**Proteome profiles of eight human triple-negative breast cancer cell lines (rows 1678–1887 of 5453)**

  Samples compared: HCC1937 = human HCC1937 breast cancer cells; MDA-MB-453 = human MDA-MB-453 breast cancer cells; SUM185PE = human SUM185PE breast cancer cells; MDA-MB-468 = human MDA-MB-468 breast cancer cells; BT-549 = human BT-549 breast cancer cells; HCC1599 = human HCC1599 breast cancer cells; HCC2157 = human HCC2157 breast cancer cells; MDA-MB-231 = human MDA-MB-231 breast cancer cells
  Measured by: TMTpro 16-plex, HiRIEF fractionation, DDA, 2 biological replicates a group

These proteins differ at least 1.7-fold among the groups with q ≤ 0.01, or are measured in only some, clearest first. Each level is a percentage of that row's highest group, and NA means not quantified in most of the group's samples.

Gene name	Protein name	HCC1937	MDA-MB-453	SUM185PE	MDA-MB-468	BT-549	HCC1599	HCC2157	MDA-MB-231
ZFYVE19	zinc finger FYVE-type containing 19	53	100	35	33	25	33	24	29
SRCIN1	SRC kinase signaling inhibitor 1	82	100	96	73	36	91	62	43
BAIAP2L1	BAR/IMD domain-containing adapter protein 2-like 1	100	33	54	87	45	72	78	70
SAA1	Serum amyloid A-1 protein	59	27	30	54	25	30	25	100
ANO1	Anoctamin-1	38	54	32	100	39	61	33	31
L3HYPDH	trans-L-3-hydroxyproline dehydratase	34	32	35	33	100	30	37	65
USP11	ubiquitin specific peptidase 11	100	43	44	32	49	30	28	54
EPHA4	Ephrin type-A receptor 4	33	100	62	44	79	33	35	35
SRM	Spermidine synthase	47	79	100	43	100	38	73	72
TJP3	Tight junction protein ZO-3	100	76	87	80	37	67	57	41
OPHN1	oligophrenin 1	44	43	34	67	32	41	46	100
CABYR	Calcium-binding tyrosine phosphorylation-regulated protein	52	31	22	25	40	35	100	27
LINGO1	Leucine-rich repeat and immunoglobulin-like domain-containing nogo receptor-interacting protein 1	46	45	39	39	36	100	44	38
B3GNT7	UDP-GlcNAc:betaGal beta-1,3-N-acetylglucosaminyltransferase 7	48	37	65	47	35	38	100	44
ADGRG1	adhesion G protein-coupled receptor G1	86	72	88	100	34	87	88	45
NUCB2	Nucleobindin-2	40	39	100	34	36	27	17	40
ERAP1	Endoplasmic reticulum aminopeptidase 1	36	32	70	87	88	36	39	100
CSF1	Macrophage colony-stimulating factor 1	77	30	33	39	51	100	35	53
TMEM40	Transmembrane protein 40	71	35	100	56	39	34	59	34
PLEKHN1	Pleckstrin homology domain-containing family N member 1	71	83	47	100	37	76	78	54
MAPK12	mitogen-activated protein kinase 12	41	32	70	42	51	100	83	77
TRIM36	tripartite motif containing 36	36	33	100	32	60	51	53	56
BST2	Bone marrow stromal antigen 2	100	76	58	25	30	22	22	50
KLHL21	Kelch-like protein 21	50	39	35	47	100	49	86	57
MGAT1	Alpha-1,3-mannosyl-glycoprotein 2-beta-N-acetylglucosaminyltransferase	43	41	42	61	100	32	55	86
FUNDC1	FUN14 domain-containing protein 1	57	84	100	66	94	49	28	78
PICK1	PRKCA-binding protein	39	100	83	85	33	50	60	38
RNF168	E3 ubiquitin-protein ligase RNF168	100	90	35	43	33	64	45	37
SFN	14-3-3 protein sigma	100	43	42	57	22	51	34	33
LGALS1	Galectin-1	94	40	26	29	100	32	58	67
GYG1	Glycogenin-1	100	44	35	44	67	58	61	46
CAMSAP3	Calmodulin-regulated spectrin-associated protein 3	72	89	100	83	35	83	78	38
GOLGA3	golgin A3	54	47	100	36	29	40	22	34
ATXN7L2	Ataxin-7-like protein 2	51	49	39	53	56	100	90	39
AHNAK	Neuroblast differentiation-associated protein AHNAK	90	47	96	60	38	59	34	100
KTN1	Kinectin	93	85	100	38	37	54	23	57
E2F6	Transcription factor E2F6	65	33	56	100	52	74	46	44
DMD	dystrophin	43	38	40	100	99	90	94	50
CALD1	Caldesmon	100	24	42	91	30	89	29	53
TBCB	Tubulin-folding cofactor B	36	35	51	52	46	100	36	43
ZNF750	Zinc finger protein 750	42	40	48	44	32	100	31	32
SPINT2	Kunitz-type protease inhibitor 2	73	48	44	57	21	100	41	41
RHBDD3	Rhomboid domain-containing protein 3	59	100	73	57	84	36	43	48
PRR3	Proline-rich protein 3	33	100	42	70	77	43	27	48
HSPA2	Heat shock-related 70 kDa protein 2	95	40	56	50	100	90	40	37
PARD3B	Partitioning defective 3 homolog B	36	100	73	86	50	56	34	55
CHURC1-FNTB	CHURC1-FNTB readthrough	39	100	26	30	37	44	41	35
PHC1	polyhomeotic homolog 1	52	84	100	40	46	53	42	38
HSD17B4	Peroxisomal multifunctional enzyme type 2	56	100	31	85	78	59	29	75
NQO1	NAD(P)H dehydrogenase [quinone] 1	97	60	100	26	84	60	40	36
CHD1	chromodomain helicase DNA binding protein 1	37	36	44	35	47	45	100	36
HIP1R	Huntingtin-interacting protein 1-related protein	40	96	82	69	34	100	81	59
KIAA0040	Uncharacterized protein KIAA0040	100	85	100	97	27	28	36	30
KRT7	Keratin, type II cytoskeletal 7	79	41	100	73	24	62	46	48
VAMP5	Vesicle-associated membrane protein 5	100	37	53	91	29	32	64	34
PVR	Poliovirus receptor	100	31	39	51	73	41	50	72
S100A10	Protein S100-A10	71	29	80	83	59	100	46	96
CD109	CD109 antigen	95	24	30	100	46	26	27	35
CALCRL	Calcitonin gene-related peptide type 1 receptor	29	24	100	23	30	28	26	31
C19orf47	chromosome 19 open reading frame 47	42	55	47	42	42	100	38	39
B3GLCT	Beta-1,3-glucosyltransferase	58	67	49	63	100	35	35	51
DERA	Deoxyribose-phosphate aldolase	78	74	84	94	49	40	51	100
ERBIN	Erbin	54	52	68	39	100	42	38	68
GARRE1	Granule associated Rac and RHOG effector protein 1	54	42	47	55	45	100	35	50
GASK1A	golgi associated kinase 1A	45	40	36	41	43	71	100	35
EFS	Embryonal Fyn-associated substrate	37	79	100	47	43	47	66	40
OSTM1	Osteopetrosis-associated transmembrane protein 1	47	33	57	39	100	25	24	42
SLC9A1	Sodium/hydrogen exchanger 1	41	57	100	34	38	25	42	35
BTN2A1	Butyrophilin subfamily 2 member A1	59	43	39	100	83	53	52	95
MCL1	Induced myeloid leukemia cell differentiation protein Mcl-1	36	39	48	43	42	100	53	37
CFAP418	Cilia- and flagella-associated protein 418	100	51	47	45	57	40	34	28
GAL	Galanin peptides	40	42	39	39	43	100	78	35
NQO2	N-ribosyldihydronicotinamide:quinone reductase 2	36	75	64	94	74	37	61	100
UHRF2	E3 ubiquitin-protein ligase UHRF2	56	38	36	34	61	45	100	38
PDLIM1	PDZ and LIM domain protein 1	100	26	27	60	38	39	30	58
RABL6	Rab-like protein 6	58	100	78	58	46	38	33	46
JAG1	Protein jagged-1	50	26	100	44	45	27	26	57
RIOX2	Ribosomal oxygenase 2	40	64	38	52	52	67	100	75
ENPP1	Ectonucleotide pyrophosphatase/phosphodiesterase family member 1	33	48	99	36	55	43	38	100
TCF25	Ribosome quality control complex subunit TCF25	100	41	35	55	41	30	34	29
LBH	LBH regulator of WNT signaling pathway	44	28	46	68	38	100	28	46
CTNND2	Catenin delta-2	41	100	68	41	39	41	91	35
TP53BP1	tumor protein p53 binding protein 1	44	100	60	37	46	44	38	44
MAP2K1	Dual specificity mitogen-activated protein kinase kinase 1	100	55	37	54	39	48	40	51
CTNNA1	Catenin alpha-1	100	35	88	31	66	53	63	54
HLA-B	HLA class I histocompatibility antigen, B alpha chain	100	16	21	20	19	18	17	27
RTKN2	Rhotekin-2	37	72	91	67	54	100	43	46
ANKRD10	Ankyrin repeat domain-containing protein 10	88	66	37	68	100	55	36	71
CDK18	Cyclin-dependent kinase 18	85	41	51	46	35	91	100	37
MCUR1	Mitochondrial calcium uniporter regulator 1	53	41	51	89	69	40	61	100
PXDC1	PX domain-containing protein 1	66	29	100	96	93	61	51	92
IFIH1	interferon induced with helicase C domain 1	100	74	35	99	45	57	31	69
NOMO1	BOS complex subunit NOMO1	69	64	24	68	100	64	23	93
EFNB1	Ephrin-B1	50	35	52	50	90	44	100	42
PCYT2	Ethanolamine-phosphate cytidylyltransferase	41	63	51	49	34	46	100	60
GAB2	GRB2-associated-binding protein 2	68	38	64	100	39	87	55	50
LPCAT2	Lysophosphatidylcholine acyltransferase 2	64	24	67	100	30	29	24	45
MB	Myoglobin	54	35	74	100	23	58	43	30
SIGMAR1	Sigma non-opioid intracellular receptor 1	36	38	33	42	51	39	100	35
TCHH	Trichohyalin	35	32	100	34	34	31	32	30
RAB3IL1	Guanine nucleotide exchange factor for Rab-3A	53	36	45	78	100	73	76	53
IRF6	Interferon regulatory factor 6	100	83	100	56	39	67	52	37
SCNM1	Sodium channel modifier 1	34	31	31	48	38	100	49	31
CHD1L	Chromodomain-helicase-DNA-binding protein 1-like	38	69	41	67	62	100	84	61
PJA1	E3 ubiquitin-protein ligase Praja-1	100	28	27	54	37	22	27	39
CKAP2	Cytoskeleton-associated protein 2	52	60	32	47	100	56	37	63
MGRN1	E3 ubiquitin-protein ligase MGRN1	80	81	95	37	97	64	100	69
HK1	hexokinase 1	34	61	96	44	51	40	100	55
STON2	stonin 2	47	67	75	37	51	100	45	43
NCOA7	Nuclear receptor coactivator 7	70	38	33	100	73	57	34	65
SLPI	Antileukoproteinase	100	20	13	41	15	73	25	15
APBB2	amyloid beta precursor protein binding family B member 2	61	44	48	47	60	57	35	100
CRACDL	CRACD-like protein	100	44	45	82	46	52	34	45
PSIP1	PC4 and SFRS1 interacting protein 1	46	23	22	40	100	38	41	24
ANKRD22	Ankyrin repeat domain-containing protein 22	100	70	52	68	16	27	18	30
TWSG1	Twisted gastrulation protein homolog 1	100	29	22	75	59	26	32	57
AHR	Aryl hydrocarbon receptor	35	27	100	50	46	43	26	60
SORT1	Sortilin	44	75	71	100	32	45	43	50
P2RX4	P2X purinoceptor 4	68	57	100	60	31	37	56	51
PRPF38A	Pre-mRNA-splicing factor 38A	50	46	45	32	31	56	100	29
PPFIA1	Liprin-alpha-1	71	100	58	73	49	82	36	62
IRX5	Iroquois-class homeodomain protein IRX-5	44	100	52	42	28	44	55	22
GBA1	Lysosomal acid glucosylceramidase	41	51	67	37	73	39	100	43
GALK2	galactokinase 2	57	100	41	39	48	48	69	39
ARMCX3	Armadillo repeat-containing X-linked protein 3	91	100	70	32	48	68	78	68
HDGFL2	Hepatoma-derived growth factor-related protein 2	35	36	34	34	48	53	100	30
STX3	syntaxin 3	44	38	100	48	29	27	33	51
EOLA2	Protein EOLA2	37	49	100	52	38	30	34	32
KLK11	kallikrein related peptidase 11	51	38	100	32	25	24	25	29
SERPINB6	serpin family B member 6	45	60	41	61	41	35	36	100
GNPNAT1	Glucosamine 6-phosphate N-acetyltransferase	46	100	82	52	47	37	44	44
ABCA3	ATP binding cassette subfamily A member 3	39	100	47	39	90	56	49	32
ENSP00000456272.1	TRIM59 and iFT80 readthrough	76	88	58	56	32	100	60	55
PPID	Peptidyl-prolyl cis-trans isomerase D	100	57	59	61	33	61	94	59
PNPLA4	Patatin-like phospholipase domain-containing protein 4	100	68	67	54	32	41	62	86
MUC5B	Mucin-5B	40	41	39	39	36	36	100	37
RASEF	Ras and EF-hand domain-containing protein	48	50	100	68	32	43	47	37
FAAH	Fatty-acid amide hydrolase 1	29	100	80	61	26	72	97	40
MYH10	Myosin-10	69	34	100	38	33	47	26	40
LCMT1	Leucine carboxyl methyltransferase 1	54	43	100	45	40	49	42	48
UNG	Uracil-DNA glycosylase	51	56	49	40	39	57	100	39
NLRP1	NACHT, LRR and PYD domains-containing protein 1	43	39	39	51	38	37	39	100
ENSP00000494711.1	novel protein, ATP1A3-RABAC1 readthrough	72	41	40	35	41	45	100	42
GSTZ1	glutathione S-transferase zeta 1	58	80	76	42	37	50	51	100
CDK11B	cyclin dependent kinase 11B	36	46	38	40	46	56	100	39
CBLC	E3 ubiquitin-protein ligase CBL-C	60	49	44	100	30	48	65	40
PTER	N-acetyltaurine hydrolase	100	49	46	42	41	71	52	93
TMCC1	Transmembrane and coiled-coil domains protein 1	51	47	100	44	37	40	39	36
LRRC14	Leucine-rich repeat-containing protein 14	56	62	39	31	100	90	51	54
CDH3	Cadherin-3	100	36	50	52	55	47	59	33
CALCOCO2	Calcium-binding and coiled-coil domain-containing protein 2	68	66	35	55	100	52	58	78
COMT	Catechol O-methyltransferase	60	98	100	50	36	39	75	37
HSD17B8	(3R)-3-hydroxyacyl-CoA dehydrogenase	100	85	81	48	41	32	64	58
BNIP3	BCL2 interacting protein 3	43	76	34	29	100	34	53	44
SLC25A1	Tricarboxylate transport protein, mitochondrial	43	91	100	47	42	49	100	49
NUDT4	Diphosphoinositol polyphosphate phosphohydrolase 2	41	86	100	33	41	38	33	48
SAMD9	Sterile alpha motif domain-containing protein 9	49	35	39	70	45	48	30	100
NAT1	Arylamine N-acetyltransferase 1	71	62	100	62	34	32	38	86
ALDH1L2	Mitochondrial 10-formyltetrahydrofolate dehydrogenase	54	36	46	83	84	82	100	36
NAPG	Gamma-soluble NSF attachment protein	61	42	38	100	35	34	25	43
AKT2	RAC-beta serine/threonine-protein kinase	31	41	33	37	40	100	38	39
ACAD11	Acyl-CoA dehydrogenase family member 11	41	44	34	33	89	50	100	34
ERRFI1	ERBB receptor feedback inhibitor 1	62	36	58	46	79	29	32	100
PODXL2	Podocalyxin-like protein 2	33	29	46	49	100	65	92	33
ZNF90	Zinc finger protein 90	64	96	59	79	34	48	100	51
ZC2HC1A	Zinc finger C2HC domain-containing protein 1A	58	78	93	35	100	99	34	54
POGLUT2	Protein O-glucosyltransferase 2	45	37	45	49	100	46	34	32
SKA3	Spindle and kinetochore-associated protein 3	58	46	25	73	100	66	58	77
NEK9	Serine/threonine-protein kinase Nek9	56	80	25	42	70	36	39	100
PLCD3	1-phosphatidylinositol 4,5-bisphosphate phosphodiesterase delta-3	100	37	58	39	36	31	35	51
AKR1A1	Aldo-keto reductase family 1 member A1	42	68	100	38	38	36	46	37
DHRS11	Dehydrogenase/reductase SDR family member 11	64	34	31	55	32	100	71	64
VWA5A	von Willebrand factor A domain-containing protein 5A	19	18	22	17	19	17	100	47
CTBS	Di-N-acetylchitobiase	100	79	77	56	34	42	52	87
SLC4A7	Sodium bicarbonate cotransporter 3	32	34	45	44	100	35	32	32
RAB24	Ras-related protein Rab-24	27	44	100	45	37	35	34	44
PSMG3	Proteasome assembly chaperone 3	49	38	46	100	77	46	60	68
INTS6L	integrator complex subunit 6 like	42	100	51	34	68	43	71	40
MLKL	Mixed lineage kinase domain-like protein	89	85	41	81	29	73	100	65
CD82	CD82 antigen	53	35	46	100	71	73	73	64
HMGCL	Hydroxymethylglutaryl-CoA lyase, mitochondrial	100	38	71	61	55	55	66	68
SCCPDH	Saccharopine dehydrogenase-like oxidoreductase	32	86	100	44	37	61	48	70
TSPYL4	Testis-specific Y-encoded-like protein 4	100	52	64	45	61	54	33	38
BAG2	BAG family molecular chaperone regulator 2	81	31	31	49	80	47	100	88
YY1AP1	YY1-associated protein 1	49	72	49	48	49	100	47	33
RNF167	E3 ubiquitin-protein ligase RNF167	65	30	42	32	100	37	55	37
S100A16	Protein S100-A16	100	88	99	87	30	32	29	43
IPO5	Importin-5	95	40	50	65	100	51	42	73
GAA	Lysosomal alpha-glucosidase	49	54	100	50	33	50	74	42
ZFP36L2	mRNA decay activator protein ZFP36L2	57	100	29	75	50	45	47	39
AP3M2	adaptor related protein complex 3 subunit mu 2	44	100	64	34	76	66	26	94
ALX4	Homeobox protein aristaless-like 4	54	41	40	41	39	100	73	42
DPY19L1	dpy-19 like C-mannosyltransferase 1	28	22	39	40	66	25	24	100
CASP6	Caspase-6	44	84	100	60	38	44	76	62
USP54	ubiquitin specific peptidase 54	43	38	56	44	47	71	100	39
TTC12	Tetratricopeptide repeat protein 12	40	54	42	62	44	35	68	100
HEMK1	MTRF1L release factor glutamine methyltransferase	100	58	38	48	48	47	54	50
MAP3K3	mitogen-activated protein kinase kinase kinase 3	46	38	100	57	57	56	66	92
GCSH	Glycine cleavage system H protein, mitochondrial	100	26	28	57	35	42	41	29
LIN7A	Protein lin-7 homolog A	40	94	73	47	58	100	51	47
PMPCA	Mitochondrial-processing peptidase subunit alpha	39	55	74	54	71	59	100	56
SAT2	spermidine/spermine N1-acetyltransferase family member 2	47	35	30	76	100	39	32	71
TAGLN3	Transgelin-3	100	30	35	45	47	70	53	92
BARD1	BRCA1-associated RING domain protein 1	41	71	44	69	62	100	56	70
ALKBH3	Alpha-ketoglutarate-dependent dioxygenase alkB homolog 3	74	46	50	100	47	30	32	52
DDHD2	Triacylglycerol hydrolase DDHD2	54	41	58	56	63	100	40	35
MANEAL	Glycoprotein endo-alpha-1,2-mannosidase-like protein	73	93	58	92	42	45	100	48
IFIT5	Interferon-induced protein with tetratricopeptide repeats 5	44	58	36	59	51	56	37	100
MAP7	Ensconsin	100	66	94	88	30	75	32	30
CCDC186	Coiled-coil domain-containing protein 186	80	52	100	41	28	36	26	32